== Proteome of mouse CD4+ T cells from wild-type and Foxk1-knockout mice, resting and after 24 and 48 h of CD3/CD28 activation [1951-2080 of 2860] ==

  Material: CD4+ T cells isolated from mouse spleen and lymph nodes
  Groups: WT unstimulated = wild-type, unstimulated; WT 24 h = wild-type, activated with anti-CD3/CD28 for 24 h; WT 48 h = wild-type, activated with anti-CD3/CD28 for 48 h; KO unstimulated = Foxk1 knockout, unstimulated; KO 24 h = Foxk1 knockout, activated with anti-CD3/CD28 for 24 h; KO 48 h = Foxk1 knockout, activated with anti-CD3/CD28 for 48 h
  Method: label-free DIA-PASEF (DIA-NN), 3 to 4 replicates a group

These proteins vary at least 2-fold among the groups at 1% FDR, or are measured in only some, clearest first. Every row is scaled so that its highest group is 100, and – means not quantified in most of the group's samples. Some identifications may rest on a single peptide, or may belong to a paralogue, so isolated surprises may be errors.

  Atf3 — WT unstimulated = –, WT 24 h = 40, WT 48 h = 100, KO unstimulated = –, KO 24 h = 38, KO 48 h = 100
  Hmgxb4 — WT unstimulated = 100, WT 24 h = 55, WT 48 h = 38, KO unstimulated = 91, KO 24 h = 59, KO 48 h = 45
  Lypla2 — WT unstimulated = 100, WT 24 h = 76, WT 48 h = 47, KO unstimulated = 88, KO 24 h = 64, KO 48 h = 50
  Mindy2 — WT unstimulated = 56, WT 24 h = –, WT 48 h = 25, KO unstimulated = 100, KO 24 h = –, KO 48 h = 20
  Scin — WT unstimulated = 84, WT 24 h = 49, WT 48 h = 39, KO unstimulated = 100, KO 24 h = 68, KO 48 h = 50
  Gosr2 — WT unstimulated = 75, WT 24 h = 40, WT 48 h = 29, KO unstimulated = 100, KO 24 h = 40, KO 48 h = 33
  Acadm — WT unstimulated = 80, WT 24 h = 72, WT 48 h = 47, KO unstimulated = 100, KO 24 h = 77, KO 48 h = 50
  Sptb — WT unstimulated = 69, WT 24 h = 35, WT 48 h = –, KO unstimulated = 100, KO 24 h = 61, KO 48 h = 26
  Fastkd5 — WT unstimulated = 48, WT 24 h = 97, WT 48 h = 91, KO unstimulated = 40, KO 24 h = 93, KO 48 h = 100
  Dusp23 — WT unstimulated = 100, WT 24 h = 59, WT 48 h = 38, KO unstimulated = 81, KO 24 h = 62, KO 48 h = 42
  Rpl36 — WT unstimulated = 33, WT 24 h = 47, WT 48 h = 100, KO unstimulated = 37, KO 24 h = 26, KO 48 h = 85
  Atg16l2 — WT unstimulated = 40, WT 24 h = 78, WT 48 h = 100, KO unstimulated = 32, KO 24 h = 71, KO 48 h = 81
  Wdr81 — WT unstimulated = 100, WT 24 h = 66, WT 48 h = 42, KO unstimulated = 89, KO 24 h = 70, KO 48 h = 47
  Mrpl27 — WT unstimulated = 36, WT 24 h = 52, WT 48 h = 100, KO unstimulated = 44, KO 24 h = 47, KO 48 h = 73
  Basp1 — WT unstimulated = 82, WT 24 h = 49, WT 48 h = 23, KO unstimulated = 100, KO 24 h = 61, KO 48 h = 40
  Rbl2 — WT unstimulated = 100, WT 24 h = 29, WT 48 h = 36, KO unstimulated = 97, KO 24 h = 40, KO 48 h = 32
  Fdxr — WT unstimulated = 96, WT 24 h = 70, WT 48 h = 49, KO unstimulated = 100, KO 24 h = 78, KO 48 h = 59
  Ncaph2 — WT unstimulated = 44, WT 24 h = 60, WT 48 h = 88, KO unstimulated = 45, KO 24 h = 56, KO 48 h = 100
  Acad12 — WT unstimulated = 72, WT 24 h = 36, WT 48 h = –, KO unstimulated = 100, KO 24 h = 53, KO 48 h = 34
  Plin1 — WT unstimulated = 64, WT 24 h = –, WT 48 h = –, KO unstimulated = 100, KO 24 h = 23, KO 48 h = –
  Crtc1 — WT unstimulated = 100, WT 24 h = 79, WT 48 h = 35, KO unstimulated = 77, KO 24 h = 92, KO 48 h = 54
  Znf687 — WT unstimulated = 100, WT 24 h = 47, WT 48 h = 40, KO unstimulated = 93, KO 24 h = 49, KO 48 h = 44
  Prag1 — WT unstimulated = 100, WT 24 h = 49, WT 48 h = 43, KO unstimulated = 70, KO 24 h = 69, KO 48 h = 38
  Nbr1 — WT unstimulated = 35, WT 24 h = 89, WT 48 h = 100, KO unstimulated = 45, KO 24 h = 93, KO 48 h = 100
  E2f8 — WT unstimulated = –, WT 24 h = 74, WT 48 h = 100, KO unstimulated = –, KO 24 h = 42, KO 48 h = 76
  Hmgcs2 — WT unstimulated = 100, WT 24 h = 25, WT 48 h = –, KO unstimulated = 100, KO 24 h = 54, KO 48 h = –
  Mtfr2 — WT unstimulated = –, WT 24 h = 57, WT 48 h = 92, KO unstimulated = –, KO 24 h = 40, KO 48 h = 100
  Mrpl50 — WT unstimulated = 41, WT 24 h = 70, WT 48 h = 85, KO unstimulated = 53, KO 24 h = 75, KO 48 h = 100
  Ndufv3 — WT unstimulated = 100, WT 24 h = 58, WT 48 h = 52, KO unstimulated = 96, KO 24 h = 67, KO 48 h = 50
  Borcs5 — WT unstimulated = 100, WT 24 h = 76, WT 48 h = 43, KO unstimulated = 93, KO 24 h = 73, KO 48 h = 47
  Mtmr12 — WT unstimulated = 100, WT 24 h = 68, WT 48 h = 46, KO unstimulated = 86, KO 24 h = 82, KO 48 h = 54
  Dop1b — WT unstimulated = 100, WT 24 h = 66, WT 48 h = 43, KO unstimulated = 90, KO 24 h = 69, KO 48 h = 55
  Camk1d — WT unstimulated = 72, WT 24 h = 64, WT 48 h = 40, KO unstimulated = 100, KO 24 h = 83, KO 48 h = 64
  Amfr — WT unstimulated = 45, WT 24 h = 93, WT 48 h = 96, KO unstimulated = 54, KO 24 h = 84, KO 48 h = 100
  Pip4k2b — WT unstimulated = 100, WT 24 h = 60, WT 48 h = 57, KO unstimulated = 92, KO 24 h = 61, KO 48 h = 49
  Mocs3 — WT unstimulated = 48, WT 24 h = 88, WT 48 h = 100, KO unstimulated = 47, KO 24 h = 83, KO 48 h = 81
  Ywhae — WT unstimulated = 60, WT 24 h = 78, WT 48 h = 98, KO unstimulated = 47, KO 24 h = 65, KO 48 h = 100
  Mbd3 — WT unstimulated = 45, WT 24 h = 82, WT 48 h = 94, KO unstimulated = 54, KO 24 h = 84, KO 48 h = 100
  Psmb6 — WT unstimulated = 46, WT 24 h = 77, WT 48 h = 100, KO unstimulated = 38, KO 24 h = 60, KO 48 h = 72
  Rcn3 — WT unstimulated = 77, WT 24 h = 29, WT 48 h = –, KO unstimulated = 100, KO 24 h = 64, KO 48 h = –
  Dnajc21 — WT unstimulated = 52, WT 24 h = 100, WT 48 h = 98, KO unstimulated = 45, KO 24 h = 78, KO 48 h = 85
  Klf13 — WT unstimulated = 100, WT 24 h = 50, WT 48 h = 43, KO unstimulated = 96, KO 24 h = 77, KO 48 h = 53
  Gstcd — WT unstimulated = 44, WT 24 h = 79, WT 48 h = 100, KO unstimulated = 35, KO 24 h = 92, KO 48 h = 87
  Ldlrap1 — WT unstimulated = 63, WT 24 h = 55, WT 48 h = 40, KO unstimulated = 100, KO 24 h = 63, KO 48 h = 37
  Psmd14 — WT unstimulated = 45, WT 24 h = 62, WT 48 h = 100, KO unstimulated = 37, KO 24 h = 58, KO 48 h = 95
  Znf622 — WT unstimulated = 38, WT 24 h = 66, WT 48 h = 100, KO unstimulated = 38, KO 24 h = 52, KO 48 h = 69
  Mrps25 — WT unstimulated = 47, WT 24 h = 77, WT 48 h = 91, KO unstimulated = 46, KO 24 h = 71, KO 48 h = 100
  Otud7b — WT unstimulated = 49, WT 24 h = 77, WT 48 h = 100, KO unstimulated = 54, KO 24 h = 66, KO 48 h = 82
  Egr3 — WT unstimulated = 43, WT 24 h = 100, WT 48 h = 92, KO unstimulated = 40, KO 24 h = 59, KO 48 h = 89
  Cdc7 — WT unstimulated = 34, WT 24 h = 70, WT 48 h = 100, KO unstimulated = –, KO 24 h = 57, KO 48 h = 94
  Serpinb9 — WT unstimulated = 46, WT 24 h = 72, WT 48 h = 100, KO unstimulated = 51, KO 24 h = 51, KO 48 h = 80
  C2cd5 — WT unstimulated = 100, WT 24 h = 65, WT 48 h = 45, KO unstimulated = 93, KO 24 h = 70, KO 48 h = 54
  Timm50 — WT unstimulated = 50, WT 24 h = 84, WT 48 h = 100, KO unstimulated = 50, KO 24 h = 68, KO 48 h = 98
  D8Ertd738e — WT unstimulated = 94, WT 24 h = 56, WT 48 h = 42, KO unstimulated = 100, KO 24 h = 65, KO 48 h = 47
  H2-Oa — WT unstimulated = 54, WT 24 h = –, WT 48 h = –, KO unstimulated = 100, KO 24 h = 34, KO 48 h = –
  Pfdn6 — WT unstimulated = 40, WT 24 h = 100, WT 48 h = 89, KO unstimulated = 55, KO 24 h = 70, KO 48 h = 95
  Pbxip1 — WT unstimulated = 75, WT 24 h = 46, WT 48 h = 31, KO unstimulated = 100, KO 24 h = 67, KO 48 h = 52
  4931406C07Rik — WT unstimulated = 89, WT 24 h = 51, WT 48 h = 35, KO unstimulated = 100, KO 24 h = 69, KO 48 h = 36
  Bub1b — WT unstimulated = –, WT 24 h = 67, WT 48 h = 100, KO unstimulated = –, KO 24 h = 52, KO 48 h = 99
  Creld1 — WT unstimulated = 100, WT 24 h = 38, WT 48 h = 37, KO unstimulated = 95, KO 24 h = –, KO 48 h = 37
  Bicral — WT unstimulated = 82, WT 24 h = 35, WT 48 h = 33, KO unstimulated = 100, KO 24 h = 41, KO 48 h = 31
  Mms22l — WT unstimulated = 31, WT 24 h = 72, WT 48 h = 100, KO unstimulated = –, KO 24 h = 61, KO 48 h = 87
  Rala — WT unstimulated = 77, WT 24 h = 69, WT 48 h = 45, KO unstimulated = 100, KO 24 h = 62, KO 48 h = 49
  Trbv1 — WT unstimulated = 100, WT 24 h = 69, WT 48 h = 24, KO unstimulated = 68, KO 24 h = 60, KO 48 h = 32
  Cdc26 — WT unstimulated = 31, WT 24 h = 71, WT 48 h = 94, KO unstimulated = 61, KO 24 h = 77, KO 48 h = 100
  Rinl — WT unstimulated = 100, WT 24 h = 54, WT 48 h = 48, KO unstimulated = 90, KO 24 h = 71, KO 48 h = 50
  Palld — WT unstimulated = 72, WT 24 h = 36, WT 48 h = –, KO unstimulated = 100, KO 24 h = 48, KO 48 h = 26
  Tg — WT unstimulated = –, WT 24 h = 60, WT 48 h = 35, KO unstimulated = –, KO 24 h = 100, KO 48 h = 41
  Actr3 — WT unstimulated = 100, WT 24 h = 72, WT 48 h = 48, KO unstimulated = 92, KO 24 h = 64, KO 48 h = 53
  Znf598 — WT unstimulated = 51, WT 24 h = 78, WT 48 h = 100, KO unstimulated = 46, KO 24 h = 80, KO 48 h = 93
  Mrps14 — WT unstimulated = 55, WT 24 h = 61, WT 48 h = 100, KO unstimulated = 44, KO 24 h = 55, KO 48 h = 96
  Pten — WT unstimulated = 100, WT 24 h = 67, WT 48 h = 43, KO unstimulated = 88, KO 24 h = 75, KO 48 h = 40
  Palb2 — WT unstimulated = –, WT 24 h = 24, WT 48 h = 100, KO unstimulated = –, KO 24 h = –, KO 48 h = 59
  Rbm4 — WT unstimulated = 26, WT 24 h = 48, WT 48 h = 100, KO unstimulated = 27, KO 24 h = 58, KO 48 h = 93
  Gtf2e1 — WT unstimulated = 47, WT 24 h = 68, WT 48 h = 100, KO unstimulated = 48, KO 24 h = 65, KO 48 h = 84
  Thnsl1 — WT unstimulated = 100, WT 24 h = 61, WT 48 h = 39, KO unstimulated = 98, KO 24 h = 72, KO 48 h = –
  Cpt2 — WT unstimulated = 97, WT 24 h = 64, WT 48 h = 48, KO unstimulated = 100, KO 24 h = 78, KO 48 h = 57
  Ly6c1 — WT unstimulated = 56, WT 24 h = 42, WT 48 h = 27, KO unstimulated = 100, KO 24 h = 30, KO 48 h = 27
  Tut1 — WT unstimulated = 59, WT 24 h = 81, WT 48 h = 94, KO unstimulated = 46, KO 24 h = 93, KO 48 h = 100
  Smim12 — WT unstimulated = –, WT 24 h = 82, WT 48 h = 100, KO unstimulated = 26, KO 24 h = 96, KO 48 h = 98
  Hebp1 — WT unstimulated = 66, WT 24 h = 27, WT 48 h = –, KO unstimulated = 100, KO 24 h = 23, KO 48 h = –
  Rpl18 — WT unstimulated = 50, WT 24 h = 69, WT 48 h = 100, KO unstimulated = 44, KO 24 h = 57, KO 48 h = 85
  Glo1 — WT unstimulated = 100, WT 24 h = 72, WT 48 h = 44, KO unstimulated = 81, KO 24 h = 63, KO 48 h = 56
  Gdi1 — WT unstimulated = 100, WT 24 h = 55, WT 48 h = 46, KO unstimulated = 97, KO 24 h = 60, KO 48 h = 43
  Uvssa — WT unstimulated = 100, WT 24 h = 42, WT 48 h = 44, KO unstimulated = 90, KO 24 h = 50, KO 48 h = 40
  Rab3d — WT unstimulated = 72, WT 24 h = 47, WT 48 h = –, KO unstimulated = 100, KO 24 h = 46, KO 48 h = 33
  Pole2 — WT unstimulated = 18, WT 24 h = 90, WT 48 h = 84, KO unstimulated = 36, KO 24 h = 83, KO 48 h = 100
  Ptpn5 — WT unstimulated = –, WT 24 h = –, WT 48 h = 100, KO unstimulated = –, KO 24 h = –, KO 48 h = 26
  Lyrm9 — WT unstimulated = –, WT 24 h = 47, WT 48 h = 78, KO unstimulated = 38, KO 24 h = 71, KO 48 h = 100
  Polrmt — WT unstimulated = 37, WT 24 h = 88, WT 48 h = 100, KO unstimulated = 65, KO 24 h = 92, KO 48 h = 95
  Rap2b — WT unstimulated = 100, WT 24 h = 70, WT 48 h = 47, KO unstimulated = 86, KO 24 h = 78, KO 48 h = 47
  Dck — WT unstimulated = 60, WT 24 h = 100, WT 48 h = 78, KO unstimulated = 46, KO 24 h = 63, KO 48 h = 90
  Brca1 — WT unstimulated = 72, WT 24 h = 73, WT 48 h = 90, KO unstimulated = 41, KO 24 h = 58, KO 48 h = 100
  Rnf126 — WT unstimulated = 58, WT 24 h = 49, WT 48 h = 100, KO unstimulated = 32, KO 24 h = 28, KO 48 h = 70
  Tigar — WT unstimulated = 50, WT 24 h = 87, WT 48 h = 100, KO unstimulated = 44, KO 24 h = 76, KO 48 h = 83
  Trmt1 — WT unstimulated = 55, WT 24 h = 93, WT 48 h = 100, KO unstimulated = 49, KO 24 h = 75, KO 48 h = 94
  Msl2 — WT unstimulated = 100, WT 24 h = 55, WT 48 h = 41, KO unstimulated = 85, KO 24 h = 45, KO 48 h = 43
  Prxl2a — WT unstimulated = 80, WT 24 h = 38, WT 48 h = 36, KO unstimulated = 100, KO 24 h = 23, KO 48 h = 28
  Crot — WT unstimulated = 100, WT 24 h = 56, WT 48 h = 43, KO unstimulated = 88, KO 24 h = 51, KO 48 h = 50
  Jmjd6 — WT unstimulated = 48, WT 24 h = 90, WT 48 h = 97, KO unstimulated = 43, KO 24 h = 63, KO 48 h = 100
  Tubb2b — WT unstimulated = 79, WT 24 h = 53, WT 48 h = 24, KO unstimulated = 100, KO 24 h = 84, KO 48 h = 37
  Fastkd3 — WT unstimulated = 24, WT 24 h = 48, WT 48 h = 73, KO unstimulated = –, KO 24 h = 35, KO 48 h = 100
  Pkmyt1 — WT unstimulated = –, WT 24 h = 56, WT 48 h = 93, KO unstimulated = –, KO 24 h = 35, KO 48 h = 100
  Nudcd1 — WT unstimulated = 35, WT 24 h = 55, WT 48 h = 100, KO unstimulated = 37, KO 24 h = 46, KO 48 h = 69
  Dhrs7c — WT unstimulated = 26, WT 24 h = 16, WT 48 h = –, KO unstimulated = 100, KO 24 h = 70, KO 48 h = 21
  Rpl34 — WT unstimulated = 51, WT 24 h = 89, WT 48 h = 100, KO unstimulated = 45, KO 24 h = 88, KO 48 h = 79
  Ptar1 — WT unstimulated = 40, WT 24 h = 76, WT 48 h = 100, KO unstimulated = –, KO 24 h = 63, KO 48 h = 70
  Pts — WT unstimulated = 96, WT 24 h = 68, WT 48 h = 39, KO unstimulated = 100, KO 24 h = 64, KO 48 h = 44
  Hide1 — WT unstimulated = 69, WT 24 h = 30, WT 48 h = –, KO unstimulated = 100, KO 24 h = 26, KO 48 h = –
  Lgals9 — WT unstimulated = 100, WT 24 h = 53, WT 48 h = 47, KO unstimulated = 90, KO 24 h = 46, KO 48 h = 51
  Cdk2ap1 — WT unstimulated = 31, WT 24 h = 28, WT 48 h = 100, KO unstimulated = 31, KO 24 h = 54, KO 48 h = 90
  Ctsc — WT unstimulated = 100, WT 24 h = 69, WT 48 h = 45, KO unstimulated = 98, KO 24 h = 55, KO 48 h = 42
  Nin — WT unstimulated = 100, WT 24 h = 60, WT 48 h = 43, KO unstimulated = 95, KO 24 h = 67, KO 48 h = 52
  Ptdss2 — WT unstimulated = 100, WT 24 h = 53, WT 48 h = 34, KO unstimulated = 72, KO 24 h = 53, KO 48 h = 37
  Irgq — WT unstimulated = 60, WT 24 h = 57, WT 48 h = 37, KO unstimulated = 100, KO 24 h = 68, KO 48 h = 45
  Myh11 — WT unstimulated = 90, WT 24 h = 55, WT 48 h = 41, KO unstimulated = 100, KO 24 h = 58, KO 48 h = 35
  Ankrd46 — WT unstimulated = 53, WT 24 h = 77, WT 48 h = 100, KO unstimulated = 39, KO 24 h = 79, KO 48 h = 99
  Itgb1bp1 — WT unstimulated = 100, WT 24 h = 56, WT 48 h = 30, KO unstimulated = 64, KO 24 h = 56, KO 48 h = 43
  Akap8l — WT unstimulated = 86, WT 24 h = 41, WT 48 h = 39, KO unstimulated = 100, KO 24 h = 38, KO 48 h = 36
  Pdlim7 — WT unstimulated = 87, WT 24 h = 44, WT 48 h = 52, KO unstimulated = 100, KO 24 h = 46, KO 48 h = 63
  Cic — WT unstimulated = 96, WT 24 h = 61, WT 48 h = 49, KO unstimulated = 100, KO 24 h = 64, KO 48 h = 52
  Fbxo11 — WT unstimulated = 41, WT 24 h = 53, WT 48 h = 100, KO unstimulated = 36, KO 24 h = 58, KO 48 h = 83
  Jak3 — WT unstimulated = 55, WT 24 h = 70, WT 48 h = 82, KO unstimulated = 46, KO 24 h = 69, KO 48 h = 100
  Glyctk — WT unstimulated = 100, WT 24 h = 51, WT 48 h = 25, KO unstimulated = 75, KO 24 h = 43, KO 48 h = 28
  Ccdc69 — WT unstimulated = 51, WT 24 h = 73, WT 48 h = 100, KO unstimulated = 38, KO 24 h = 61, KO 48 h = 96
  Znf219 — WT unstimulated = 51, WT 24 h = 50, WT 48 h = 87, KO unstimulated = 47, KO 24 h = 60, KO 48 h = 100
  Tmem65 — WT unstimulated = 60, WT 24 h = 75, WT 48 h = 41, KO unstimulated = 100, KO 24 h = 87, KO 48 h = 49
  Scamp1 — WT unstimulated = 77, WT 24 h = 45, WT 48 h = 41, KO unstimulated = 100, KO 24 h = 47, KO 48 h = 40
  Tubb3 — WT unstimulated = 45, WT 24 h = 76, WT 48 h = 32, KO unstimulated = 100, KO 24 h = 87, KO 48 h = 26
  Psmb10 — WT unstimulated = 100, WT 24 h = 53, WT 48 h = 50, KO unstimulated = 86, KO 24 h = 54, KO 48 h = 47